== Escherichia coli BW25113 wild type and ΔargR proteome in glucose minimal medium with arginine or casamino acids [1-88 of 354] ==

Wild-type Escherichia coli BW25113 and an argR deletion mutant were grown exponentially in M9 minimal medium with glucose alone, glucose plus L-arginine, or glucose plus casamino acids, and whole-cell proteomes were measured. ArgR is the arginine repressor: bound to arginine, it shuts down the arg biosynthetic genes and some arginine transport genes. Casamino acids supply most amino acids, so cells can stop making many of them.

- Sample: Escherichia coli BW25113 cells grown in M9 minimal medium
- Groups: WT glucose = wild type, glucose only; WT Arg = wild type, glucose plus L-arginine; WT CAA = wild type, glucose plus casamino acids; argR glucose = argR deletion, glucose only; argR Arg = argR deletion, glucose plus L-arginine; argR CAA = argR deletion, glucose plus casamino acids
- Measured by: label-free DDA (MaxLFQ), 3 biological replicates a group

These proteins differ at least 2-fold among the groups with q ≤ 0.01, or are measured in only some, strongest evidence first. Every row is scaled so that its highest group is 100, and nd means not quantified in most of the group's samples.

{"gene": "argB", "accession": "P0A6C8", "WT glucose": 9, "WT Arg": "<1", "WT CAA": "nd", "argR glucose": 99, "argR Arg": 100, "argR CAA": 50}
{"gene": "argI", "accession": "P04391", "WT glucose": 5, "WT Arg": "<1", "WT CAA": "<1", "argR glucose": 100, "argR Arg": 97, "argR CAA": 87}
{"gene": "artJ", "accession": "P30860", "WT glucose": 19, "WT Arg": 1, "WT CAA": "<1", "argR glucose": 100, "argR Arg": 94, "argR CAA": 52}
{"gene": "metE", "accession": "P25665", "WT glucose": 91, "WT Arg": 100, "WT CAA": "<1", "argR glucose": 89, "argR Arg": 73, "argR CAA": 1}
{"gene": "argH", "accession": "P11447", "WT glucose": 17, "WT Arg": 1, "WT CAA": "<1", "argR glucose": 92, "argR Arg": 100, "argR CAA": 99}
{"gene": "argG", "accession": "P0A6E4", "WT glucose": 22, "WT Arg": 3, "WT CAA": 1, "argR glucose": 92, "argR Arg": 100, "argR CAA": 96}
{"gene": "livJ", "accession": "P0AD96", "WT glucose": 93, "WT Arg": 100, "WT CAA": "<1", "argR glucose": 78, "argR Arg": 75, "argR CAA": "<1"}
{"gene": "lysC", "accession": "P08660", "WT glucose": 99, "WT Arg": 95, "WT CAA": "<1", "argR glucose": 100, "argR Arg": 93, "argR CAA": "<1"}
{"gene": "ilvC", "accession": "P05793", "WT glucose": 84, "WT Arg": 100, "WT CAA": "<1", "argR glucose": 76, "argR Arg": 81, "argR CAA": "<1"}
{"gene": "leuA", "accession": "P09151", "WT glucose": 64, "WT Arg": 72, "WT CAA": "<1", "argR glucose": 100, "argR Arg": 98, "argR CAA": 1}
{"gene": "argD", "accession": "P18335", "WT glucose": 39, "WT Arg": 4, "WT CAA": 2, "argR glucose": 93, "argR Arg": 100, "argR CAA": 75}
{"gene": "argF", "accession": "P06960", "WT glucose": 11, "WT Arg": "<1", "WT CAA": "nd", "argR glucose": 100, "argR Arg": 76, "argR CAA": 86}
{"gene": "metB", "accession": "P00935", "WT glucose": 48, "WT Arg": 47, "WT CAA": "<1", "argR glucose": 100, "argR Arg": 100, "argR CAA": "<1"}
{"gene": "argE", "accession": "P23908", "WT glucose": 25, "WT Arg": 5, "WT CAA": 2, "argR glucose": 100, "argR Arg": 93, "argR CAA": 91}
{"gene": "metF", "accession": "P0AEZ1", "WT glucose": 82, "WT Arg": 42, "WT CAA": 1, "argR glucose": 100, "argR Arg": 33, "argR CAA": "<1"}
{"gene": "argC", "accession": "P11446", "WT glucose": 19, "WT Arg": "<1", "WT CAA": 2, "argR glucose": 95, "argR Arg": 100, "argR CAA": 66}
{"gene": "gadA", "accession": "P69908", "WT glucose": 3, "WT Arg": "<1", "WT CAA": 32, "argR glucose": 7, "argR Arg": 17, "argR CAA": 100}
{"gene": "leuC", "accession": "P0A6A6", "WT glucose": 66, "WT Arg": 68, "WT CAA": 3, "argR glucose": 86, "argR Arg": 100, "argR CAA": 6}
{"gene": "leuB", "accession": "P30125", "WT glucose": 66, "WT Arg": 63, "WT CAA": 3, "argR glucose": 99, "argR Arg": 100, "argR CAA": 5}
{"gene": "kbl", "accession": "P0AB77", "WT glucose": 1, "WT Arg": "<1", "WT CAA": 100, "argR glucose": 2, "argR Arg": 3, "argR CAA": 80}
{"gene": "leuD", "accession": "P30126", "WT glucose": 71, "WT Arg": 69, "WT CAA": 4, "argR glucose": 84, "argR Arg": 100, "argR CAA": 6}
{"gene": "gdhA", "accession": "P00370", "WT glucose": 100, "WT Arg": 100, "WT CAA": 4, "argR glucose": 79, "argR Arg": 78, "argR CAA": 6}
{"gene": "metC", "accession": "P06721", "WT glucose": 54, "WT Arg": 58, "WT CAA": 5, "argR glucose": 90, "argR Arg": 100, "argR CAA": 6}
{"gene": "aroF", "accession": "P00888", "WT glucose": 97, "WT Arg": 100, "WT CAA": 2, "argR glucose": 50, "argR Arg": 49, "argR CAA": 2}
{"gene": "ilvI", "accession": "P00893", "WT glucose": 99, "WT Arg": 100, "WT CAA": 2, "argR glucose": 78, "argR Arg": 86, "argR CAA": 3}
{"gene": "metR", "accession": "P0A9F9", "WT glucose": 47, "WT Arg": 72, "WT CAA": 1, "argR glucose": 100, "argR Arg": 86, "argR CAA": "nd"}
{"gene": "metQ", "accession": "P28635", "WT glucose": 57, "WT Arg": 64, "WT CAA": 5, "argR glucose": 80, "argR Arg": 100, "argR CAA": 7}
{"gene": "putA", "accession": "P09546", "WT glucose": 4, "WT Arg": 3, "WT CAA": 100, "argR glucose": 2, "argR Arg": 2, "argR CAA": 94}
{"gene": "artP", "accession": "P0AAF6", "WT glucose": 12, "WT Arg": 10, "WT CAA": 11, "argR glucose": 19, "argR Arg": 17, "argR CAA": 100}
{"gene": "hisC", "accession": "P06986", "WT glucose": 58, "WT Arg": 39, "WT CAA": 10, "argR glucose": 100, "argR Arg": 88, "argR CAA": 28}
{"gene": "asnA", "accession": "P00963", "WT glucose": 15, "WT Arg": 16, "WT CAA": 92, "argR glucose": 12, "argR Arg": 12, "argR CAA": 100}
{"gene": "ilvH", "accession": "P00894", "WT glucose": 95, "WT Arg": 100, "WT CAA": 8, "argR glucose": 90, "argR Arg": 89, "argR CAA": "nd"}
{"gene": "dadA", "accession": "P0A6J5", "WT glucose": 12, "WT Arg": 9, "WT CAA": 75, "argR glucose": 18, "argR Arg": 18, "argR CAA": 100}
{"gene": "hisJ", "accession": "P0AEU0", "WT glucose": 67, "WT Arg": 23, "WT CAA": 14, "argR glucose": 100, "argR Arg": 100, "argR CAA": 66}
{"gene": "hisG", "accession": "P60757", "WT glucose": 67, "WT Arg": 49, "WT CAA": 13, "argR glucose": 98, "argR Arg": 100, "argR CAA": 29}
{"gene": "modF", "accession": "P31060", "WT glucose": 100, "WT Arg": 90, "WT CAA": 11, "argR glucose": 92, "argR Arg": 100, "argR CAA": 15}
{"gene": "hdeB", "accession": "P0AET2", "WT glucose": 11, "WT Arg": 7, "WT CAA": 49, "argR glucose": 18, "argR Arg": 31, "argR CAA": 100}
{"gene": "oppF", "accession": "P77737", "WT glucose": 17, "WT Arg": 24, "WT CAA": 94, "argR glucose": 12, "argR Arg": 18, "argR CAA": 100}
{"gene": "argT", "accession": "P09551", "WT glucose": 100, "WT Arg": 77, "WT CAA": 16, "argR glucose": 98, "argR Arg": 93, "argR CAA": 22}
{"gene": "artI", "accession": "P30859", "WT glucose": 18, "WT Arg": 13, "WT CAA": 18, "argR glucose": 22, "argR Arg": 22, "argR CAA": 100}
{"gene": "argA", "accession": "P0A6C5", "WT glucose": 16, "WT Arg": "nd", "WT CAA": "nd", "argR glucose": 92, "argR Arg": 100, "argR CAA": 67}
{"gene": "hisD", "accession": "P06988", "WT glucose": 61, "WT Arg": 45, "WT CAA": 12, "argR glucose": 100, "argR Arg": 89, "argR CAA": 32}
{"gene": "hcxB", "accession": "P30178", "WT glucose": 85, "WT Arg": 67, "WT CAA": 16, "argR glucose": 100, "argR Arg": 95, "argR CAA": 14}
{"gene": "metL", "accession": "P00562", "WT glucose": 55, "WT Arg": 59, "WT CAA": 13, "argR glucose": 91, "argR Arg": 100, "argR CAA": 10}
{"gene": "hisF", "accession": "P60664", "WT glucose": 64, "WT Arg": 45, "WT CAA": 16, "argR glucose": 100, "argR Arg": 84, "argR CAA": 32}
{"gene": "gatY", "accession": "P0C8J6", "WT glucose": 100, "WT Arg": 74, "WT CAA": 19, "argR glucose": 75, "argR Arg": 69, "argR CAA": 14}
{"gene": "aceA", "accession": "P0A9G6", "WT glucose": 92, "WT Arg": 79, "WT CAA": 15, "argR glucose": 100, "argR Arg": 100, "argR CAA": 23}
{"gene": "folE", "accession": "P0A6T5", "WT glucose": 100, "WT Arg": 88, "WT CAA": 15, "argR glucose": 85, "argR Arg": 72, "argR CAA": 15}
{"gene": "thrB", "accession": "P00547", "WT glucose": 95, "WT Arg": 100, "WT CAA": 18, "argR glucose": 52, "argR Arg": 48, "argR CAA": 14}
{"gene": "tdh", "accession": "P07913", "WT glucose": 10, "WT Arg": 18, "WT CAA": 91, "argR glucose": 18, "argR Arg": 14, "argR CAA": 100}
{"gene": "hisB", "accession": "P06987", "WT glucose": 59, "WT Arg": 48, "WT CAA": 16, "argR glucose": 100, "argR Arg": 98, "argR CAA": 36}
{"gene": "oppD", "accession": "P76027", "WT glucose": 19, "WT Arg": 27, "WT CAA": 93, "argR glucose": 17, "argR Arg": 16, "argR CAA": 100}
{"gene": "hisH", "accession": "P60595", "WT glucose": 61, "WT Arg": 45, "WT CAA": 19, "argR glucose": 100, "argR Arg": 90, "argR CAA": 37}
{"gene": "potF", "accession": "P31133", "WT glucose": 78, "WT Arg": 59, "WT CAA": 13, "argR glucose": 100, "argR Arg": 88, "argR CAA": 82}
{"gene": "slp", "accession": "P37194", "WT glucose": 12, "WT Arg": 8, "WT CAA": 47, "argR glucose": 30, "argR Arg": 48, "argR CAA": 100}
{"gene": "ilvD", "accession": "P05791", "WT glucose": 90, "WT Arg": 100, "WT CAA": 19, "argR glucose": 80, "argR Arg": 82, "argR CAA": 23}
{"gene": "ilvN", "accession": "P0ADF8", "WT glucose": 85, "WT Arg": 80, "WT CAA": 15, "argR glucose": 100, "argR Arg": 88, "argR CAA": 17}
{"gene": "pheA", "accession": "P0A9J8", "WT glucose": 64, "WT Arg": 70, "WT CAA": 16, "argR glucose": 100, "argR Arg": 100, "argR CAA": 22}
{"gene": "serA", "accession": "P0A9T0", "WT glucose": 91, "WT Arg": 100, "WT CAA": 20, "argR glucose": 91, "argR Arg": 100, "argR CAA": 23}
{"gene": "gatB", "accession": "P37188", "WT glucose": 100, "WT Arg": 88, "WT CAA": 17, "argR glucose": 63, "argR Arg": 47, "argR CAA": 15}
{"gene": "gcvT", "accession": "P27248", "WT glucose": 27, "WT Arg": 30, "WT CAA": 100, "argR glucose": 22, "argR Arg": 20, "argR CAA": 85}
{"gene": "ilvB", "accession": "P08142", "WT glucose": 75, "WT Arg": 94, "WT CAA": 18, "argR glucose": 100, "argR Arg": 95, "argR CAA": 23}
{"gene": "ddlA", "accession": "P0A6J8", "WT glucose": 26, "WT Arg": 24, "WT CAA": 100, "argR glucose": 31, "argR Arg": 31, "argR CAA": 95}
{"gene": "aroG", "accession": "P0AB91", "WT glucose": 89, "WT Arg": 100, "WT CAA": 22, "argR glucose": 72, "argR Arg": 76, "argR CAA": 22}
{"gene": "borD", "accession": "P77330", "WT glucose": 65, "WT Arg": 54, "WT CAA": 100, "argR glucose": 12, "argR Arg": 12, "argR CAA": 16}
{"gene": "ilvE", "accession": "P0AB80", "WT glucose": 90, "WT Arg": 100, "WT CAA": 23, "argR glucose": 75, "argR Arg": 83, "argR CAA": 23}
{"gene": "hisA", "accession": "P10371", "WT glucose": 64, "WT Arg": 49, "WT CAA": 22, "argR glucose": 100, "argR Arg": 89, "argR CAA": 36}
{"gene": "aceB", "accession": "P08997", "WT glucose": 94, "WT Arg": 80, "WT CAA": 22, "argR glucose": 100, "argR Arg": 98, "argR CAA": 29}
{"gene": "thrC", "accession": "P00934", "WT glucose": 100, "WT Arg": 95, "WT CAA": 23, "argR glucose": 72, "argR Arg": 68, "argR CAA": 26}
{"gene": "ompF", "accession": "P02931", "WT glucose": 97, "WT Arg": 100, "WT CAA": 18, "argR glucose": 71, "argR Arg": 88, "argR CAA": 22}
{"gene": "stpA", "accession": "P0ACG1", "WT glucose": 75, "WT Arg": 100, "WT CAA": 52, "argR glucose": 21, "argR Arg": 23, "argR CAA": 19}
{"gene": "nlpA", "accession": "P04846", "WT glucose": 88, "WT Arg": 99, "WT CAA": 21, "argR glucose": 90, "argR Arg": 100, "argR CAA": 18}
{"gene": "moaB", "accession": "P0AEZ9", "WT glucose": 54, "WT Arg": 41, "WT CAA": 23, "argR glucose": 94, "argR Arg": 100, "argR CAA": 37}
{"gene": "thrA", "accession": "P00561", "WT glucose": 89, "WT Arg": 100, "WT CAA": 19, "argR glucose": 62, "argR Arg": 64, "argR CAA": 19}
{"gene": "dadX", "accession": "P29012", "WT glucose": 13, "WT Arg": "nd", "WT CAA": 100, "argR glucose": 20, "argR Arg": 11, "argR CAA": 95}
{"gene": "pckA", "accession": "P22259", "WT glucose": 32, "WT Arg": 27, "WT CAA": 100, "argR glucose": 30, "argR Arg": 22, "argR CAA": 78}
{"gene": "gltD", "accession": "P09832", "WT glucose": 91, "WT Arg": 80, "WT CAA": 23, "argR glucose": 98, "argR Arg": 100, "argR CAA": 51}
{"gene": "lipA", "accession": "P60716", "WT glucose": 25, "WT Arg": 27, "WT CAA": 100, "argR glucose": 29, "argR Arg": 25, "argR CAA": 81}
{"gene": "oppB", "accession": "P0AFH2", "WT glucose": 18, "WT Arg": 24, "WT CAA": 95, "argR glucose": 19, "argR Arg": 19, "argR CAA": 100}
{"gene": "metN", "accession": "P30750", "WT glucose": 74, "WT Arg": 75, "WT CAA": 21, "argR glucose": 97, "argR Arg": 100, "argR CAA": 21}
{"gene": "metH", "accession": "P13009", "WT glucose": 93, "WT Arg": 100, "WT CAA": 26, "argR glucose": 89, "argR Arg": 95, "argR CAA": 26}
{"gene": "cysJ", "accession": "P38038", "WT glucose": 85, "WT Arg": 100, "WT CAA": 38, "argR glucose": 68, "argR Arg": 76, "argR CAA": 7}
{"gene": "hdeA", "accession": "P0AES9", "WT glucose": 17, "WT Arg": 9, "WT CAA": 61, "argR glucose": 24, "argR Arg": 30, "argR CAA": 100}
{"gene": "livK", "accession": "P04816", "WT glucose": 84, "WT Arg": 100, "WT CAA": 4, "argR glucose": 55, "argR Arg": 49, "argR CAA": "nd"}
{"gene": "osmC", "accession": "P0C0L2", "WT glucose": 47, "WT Arg": 38, "WT CAA": 19, "argR glucose": 96, "argR Arg": 100, "argR CAA": 41}
{"gene": "cysI", "accession": "P17846", "WT glucose": 88, "WT Arg": 100, "WT CAA": 38, "argR glucose": 72, "argR Arg": 80, "argR CAA": 7}
{"gene": "gatA", "accession": "P69828", "WT glucose": 100, "WT Arg": 81, "WT CAA": 24, "argR glucose": 68, "argR Arg": 74, "argR CAA": 22}
{"gene": "pntB", "accession": "P0AB67", "WT glucose": 89, "WT Arg": 100, "WT CAA": 19, "argR glucose": 69, "argR Arg": 72, "argR CAA": 22}

Arginine biosynthesis enzymes (ArgB, ArgI, ArgF, ArgG, ArgH, ArgC) almost vanish when arginine or casamino acids are added to the wild type, but in the argR mutant they stay high in all three conditions, dipping only partly (ArgB, ArgC) with casamino acids, as expected when the repressor is missing. Casamino acids alone sharply lower methionine, leucine, isoleucine/valine and lysine biosynthesis enzymes (MetE, LeuA–D, IlvC, LysC) in both strains. They also raise amino-acid catabolic proteins such as PutA and Kbl.